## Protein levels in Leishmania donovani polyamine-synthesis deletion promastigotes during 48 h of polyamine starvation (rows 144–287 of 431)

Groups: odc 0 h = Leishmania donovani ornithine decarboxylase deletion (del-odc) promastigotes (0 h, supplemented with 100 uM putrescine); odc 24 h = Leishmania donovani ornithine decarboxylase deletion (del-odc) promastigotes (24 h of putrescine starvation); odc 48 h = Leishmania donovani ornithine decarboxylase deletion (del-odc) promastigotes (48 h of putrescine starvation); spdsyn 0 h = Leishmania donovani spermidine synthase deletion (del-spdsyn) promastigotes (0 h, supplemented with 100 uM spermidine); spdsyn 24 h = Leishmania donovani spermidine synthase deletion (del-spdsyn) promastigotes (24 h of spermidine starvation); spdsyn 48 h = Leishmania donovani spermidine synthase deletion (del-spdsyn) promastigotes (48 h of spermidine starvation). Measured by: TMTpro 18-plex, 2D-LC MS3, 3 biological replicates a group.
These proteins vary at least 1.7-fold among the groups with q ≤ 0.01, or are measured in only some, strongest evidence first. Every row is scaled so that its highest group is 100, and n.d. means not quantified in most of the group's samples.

symbol	name	odc 0 h	odc 24 h	odc 48 h	spdsyn 0 h	spdsyn 24 h	spdsyn 48 h
LDBPK_160560	Uridine 5'-monophosphate synthase	100	70	66	74	67	53
LDBPK_290580	Exonuclease domain-containing protein	100	56	46	86	67	61
LDBPK_311550	Uncharacterized protein	58	94	41	63	100	63
LDBPK_333170	Uncharacterized protein	48	57	43	100	94	92
LDBPK_230520	Uncharacterized protein	100	72	46	78	73	60
LDBPK_201670	Uncharacterized protein	100	59	47	81	83	52
LDBPK_170990	META domain-containing protein	100	54	38	71	48	59
LDBPK_360990	40S ribosomal protein S18, putative	100	77	53	84	82	71
LDBPK_342240	Ribosomal protein l35a, putative	100	74	45	88	77	72
LDBPK_230190	Uncharacterized protein	100	61	45	83	62	57
LDBPK_260810	Uncharacterized protein	81	91	100	55	57	66
LDBPK_340210	Uncharacterized protein	52	58	59	85	83	100
LDBPK_362850	Mitochondrial ATP-dependent zinc metallopeptidase, putative	95	63	52	100	83	73
LDBPK_340830	Serine/threonine-protein phosphatase	44	62	65	63	100	83
LDBPK_130910	Cryptococcal mannosyltransferase 1 family protein	88	71	50	85	100	90
LDBPK_362150	Uncharacterized protein	36	50	50	73	100	80
LDBPK_211290	60S ribosomal protein L9, putative	100	68	41	93	83	76
LDBPK_190970	4-coumarate:coa ligase-like protein	42	83	100	48	62	84
LDBPK_161570	Kinesin, putative	100	69	49	86	72	65
LDBPK_250110	Uncharacterized protein	49	68	78	55	100	88
LDBPK_292560	Heat shock protein 20, putative	84	52	49	100	69	81
LDBPK_360660	Ubiquitin-60S ribosomal protein L40	100	70	39	78	72	58
LDBPK_201310	DUF1935 domain-containing protein	44	50	50	67	76	100
LDBPK_240390	Uncharacterized protein	100	66	49	99	86	82
LDBPK_260940	60S ribosomal export protein NMD3	100	90	85	62	61	56
LDBPK_260310	Methenyltetrahydrofolate cyclohydrolase	97	95	100	55	56	58
LDBPK_364840	t-SNARE coiled-coil homology domain-containing protein	100	75	79	76	51	45
LDBPK_262350	60S ribosomal protein L35, putative	100	71	41	75	71	63
LDBPK_261610	40S ribosomal protein S33, putative	100	76	51	87	85	69
LDBPK_321780	Uncharacterized protein	100	62	44	95	76	68
LDBPK_060910	Acyl-coenzyme a dehydrogenase, putative	54	75	88	70	75	100
LDBPK_282060	Zinc transporter, putative	100	69	48	88	92	66
LDBPK_291260	EF-hand domain-containing protein	84	79	50	97	100	66
LDBPK_040430	Calpain-like cysteine peptidase, putative	65	62	56	94	100	100
LDBPK_010130	Uncharacterized protein	39	56	49	46	100	59
LDBPK_101430	Uncharacterized protein	85	88	100	53	48	53
LDBPK_282360	Ribosomal protein S29, putative	100	75	53	74	73	61
LDBPK_331500	Guanine nucleotide-binding protein subunit beta-like protein	37	49	60	84	92	100
LDBPK_291160	Ribosomal protein L1a, putative	100	68	45	94	84	83
LDBPK_320770	Outer_row_dynein-assembly_protein_7/GeneDB:LmjF.3 2.0730	97	74	50	100	90	71
LDBPK_050130	Protein kinase, putative	97	75	52	98	100	97
LDBPK_354990	Uncharacterized protein	100	71	54	97	88	76
LDBPK_250830	DNL-type domain-containing protein	100	80	48	94	99	75
LDBPK_342230	Tr-type G domain-containing protein	41	70	100	48	46	65
LDBPK_120330	PUM-HD domain-containing protein	45	56	62	45	100	69
LDBPK_280240	Glycerol-3-phosphate dehydrogenase	56	77	85	63	77	100
LDBPK_050900	Surface antigen-like protein	51	51	50	95	92	100
LDBPK_242320	Hypothetical predicted multi-pass transmembrane protein	51	82	60	54	92	100
LDBPK_283230	Uncharacterized protein	56	68	49	63	95	100
LDBPK_080660	J domain-containing protein	100	86	52	95	94	81
LDBPK_230430	ATP-binding cassette protein subfamily G, member 5, putative	75	95	100	53	56	66
LDBPK_260840	40S ribosomal protein S16, putative	100	79	57	85	85	71
LDBPK_330960	40S ribosomal protein S3, putative	100	77	58	86	82	69
LDBPK_363950	60S ribosomal protein L10a, putative	100	72	51	88	87	63
LDBPK_260430	Uncharacterized protein	100	98	68	64	66	56
LDBPK_291610	Nodulin-like family protein	100	49	78	83	39	46
LDBPK_230050	Peroxidoxin	91	90	100	64	56	61
LDBPK_071340	Amino acid transporter, putative	58	62	43	100	69	55
LDBPK_150170	Protein phosphatase 2C, putative	100	83	56	91	87	74
LDBPK_211930	Nodulin-like domain-containing protein	78	89	100	50	61	73
LDBPK_362490	Tyrosine aminotransferase	100	65	53	68	66	62
LDBPK_260820	RNA-editing complex protein MP100, putative	77	89	100	56	60	70
LDBPK_061100	Fe2OG dioxygenase domain-containing protein	97	71	50	99	100	80
LDBPK_365770	PCIF1_WW domain-containing protein	100	73	51	82	87	70
LDBPK_200400	Sugar (And other) transporter/Major Facilitator Superfamily, putative	35	60	50	65	91	100
LDBPK_330220	Uncharacterized protein	73	76	56	87	100	90
LDBPK_323220	Chaperone protein DNAj, putative	98	90	51	100	97	65
LDBPK_130860	Uncharacterized protein	100	79	56	99	93	84
LDBPK_350640	Beta-fructofuranosidase-like protein	86	55	43	91	75	100
LDBPK_030390	MFS transporter, putative	100	63	49	86	79	73
LDBPK_120830	Puromycin-sensitive aminopeptidase-like protein	66	96	100	55	52	70
LDBPK_260860	Heat shock 70 protein-like protein	73	90	100	57	56	63
LDBPK_210980	Hypoxanthine phosphoribosyltransferase	100	74	65	89	66	49
LDBPK_120490	Glucose-6-phosphate isomerase	100	90	91	64	56	58
LDBPK_211970	Rad60-SLD_2 domain-containing protein	58	69	50	58	83	100
LDBPK_350990	Aldose 1-epimerase, putative	58	71	78	63	79	100
LDBPK_270340	TSNAXIP1_N domain-containing protein	39	49	53	42	100	70
LDBPK_364340	Uncharacterized protein	35	40	44	93	100	81
LDBPK_365680	UBX domain-containing protein 11	100	78	53	94	96	77
LDBPK_290290	D-lactate dehydrogenase-like protein	100	62	50	91	59	43
LDBPK_201220	Calpain-like cysteine peptidase, putative	76	65	37	83	100	56
LDBPK_211870	Serine/threonine-protein kinase, putative	55	62	64	91	100	94
LDBPK_110960	40S ribosomal protein S5	100	79	55	87	83	70
LDBPK_180650	Serine/threonine kinase-like protein, putative	49	61	57	89	100	85
LDBPK_260530	Uncharacterized protein	100	70	49	81	73	64
NTH1	Endonuclease III homolog	98	100	90	64	57	58
LDBPK_221220	Intraflagellar transport protein-like protein	56	56	60	93	100	88
LDBPK_181250	Pre-RNA processing PIH1/Nop17 family protein	100	75	51	100	88	82
LDBPK_365620	NADH dehydrogenase, putative	100	74	56	87	83	75
LDBPK_060550	Uncharacterized protein	100	66	49	95	73	64
LDBPK_322020	Uncharacterized protein	81	80	53	98	100	77
LDBPK_220630	Protein kinase, putative	100	63	47	92	83	66
LDBPK_240710	Hypothetical predicted multi-pass transmembrane protein	100	80	57	88	82	74
LDBPK_367290	Delta8 fatty acid desaturase-like protein	98	54	49	100	94	74
LDBPK_231050	Quinone oxidoreductase-like protein	71	89	100	54	63	77
LDBPK_352260	Kinetoplastid membrane protein-11	100	77	44	57	77	48
LDBPK_061320	Pteridine transporter, putative	43	100	89	45	75	70
LDBPK_181270	Mitochondrial carrier family protein	91	74	55	100	85	77
LDBPK_100940	Peptidylprolyl isomerase	100	75	56	75	67	63
LDBPK_364760	Elongation factor-2 kinase-like protein	76	81	46	98	100	95
LDBPK_231010	Uncharacterized protein	100	55	56	53	39	56
LDBPK_010050	Propionyl-CoA carboxylase	59	84	100	56	62	76
LDBPK_030040	Alanine--glyoxylate transaminase	100	84	79	68	70	53
LDBPK_240160	Phosducin domain-containing protein	100	65	57	94	86	74
LDBPK_101010	Uncharacterized protein	100	58	41	63	61	58
LDBPK_270150	C3H1-type domain-containing protein	100	66	47	91	75	64
LDBPK_120200	Glyoxalase II, putative	98	100	95	68	60	58
LDBPK_361230	Uncharacterized protein	100	70	50	66	79	58
LDBPK_160620	Uncharacterized protein	52	51	49	84	100	84
LDBPK_071000	Ubiquitin-conjugating enzyme e2, putative	100	88	55	96	93	82
LDBPK_230890	RRM domain-containing protein	100	64	70	88	55	39
LDBPK_230580	Acetyl-coenzyme A synthetase	77	96	100	52	64	70
LDBPK_260980	Uncharacterized protein	100	88	93	75	57	64
LDBPK_360600	Cell division related protein kinase 2	100	69	58	72	60	55
LDBPK_261010	Uncharacterized protein	95	100	89	69	62	52
LDBPK_101260	Small GTP-binding protein Rab7, putative	50	60	100	31	33	36
LDBPK_040580	Uncharacterized protein	55	56	51	92	96	100
LDBPK_350220	Uncharacterized protein	91	86	56	92	100	87
LDBPK_354710	Coiled-coil domain-containing protein 86	62	56	45	58	100	67
LDBPK_230680	tRNA-binding domain-containing protein	100	90	85	66	71	47
LDBPK_260120	Adenine phosphoribosyltransferase	74	92	100	54	57	68
LDBPK_070740	Uncharacterized protein	100	53	40	50	55	52
LDBPK_210730	Metallo-beta-lactamase family-like protein	52	85	100	55	72	98
LDBPK_355020	Uncharacterized protein	87	80	57	95	93	100
LDBPK_160110	MORN repeat family protein	100	45	48	29	41	24
LDBPK_140650	Elongation of fatty acids protein	50	53	47	95	99	100
LDBPK_101220	Uncharacterized protein	84	92	100	58	63	64
LDBPK_170480	Uncharacterized protein	66	100	92	50	56	56
LDBPK_292320	LRRcap domain-containing protein	95	85	57	96	100	86
LDBPK_100790	Uncharacterized protein	100	74	54	82	72	71
LDBPK_280170	Phopshatase, putative	100	52	46	81	65	57
LDBPK_366520	Carboxypeptidase, putative	100	45	37	89	43	40
LDBPK_251570	Uncharacterized protein	94	67	56	100	81	79
LDBPK_040340	MYND-type domain-containing protein	73	66	52	100	90	78
LDBPK_363940	40S ribosomal protein S27-1, putative	100	76	57	90	88	76
LDBPK_180260	Uncharacterized protein	47	46	48	63	73	100
LDBPK_030490	Uncharacterized protein	56	100	88	57	69	80
LDBPK_170140	Receptor-type adenylate cyclase b	57	74	56	86	100	87
LDBPK_241630	Uncharacterized protein	85	82	55	100	93	78
LDBPK_301630	Ferric reductase, putative	54	100	71	59	97	80
LDBPK_171590	Uncharacterized protein	100	80	57	97	97	75
LDBPK_262290	Nitrilase, putative	100	80	84	82	64	54
LDBPK_365720	Uncharacterized protein	100	59	91	82	48	47
LDBPK_291380	Uncharacterized protein	52	68	100	59	52	65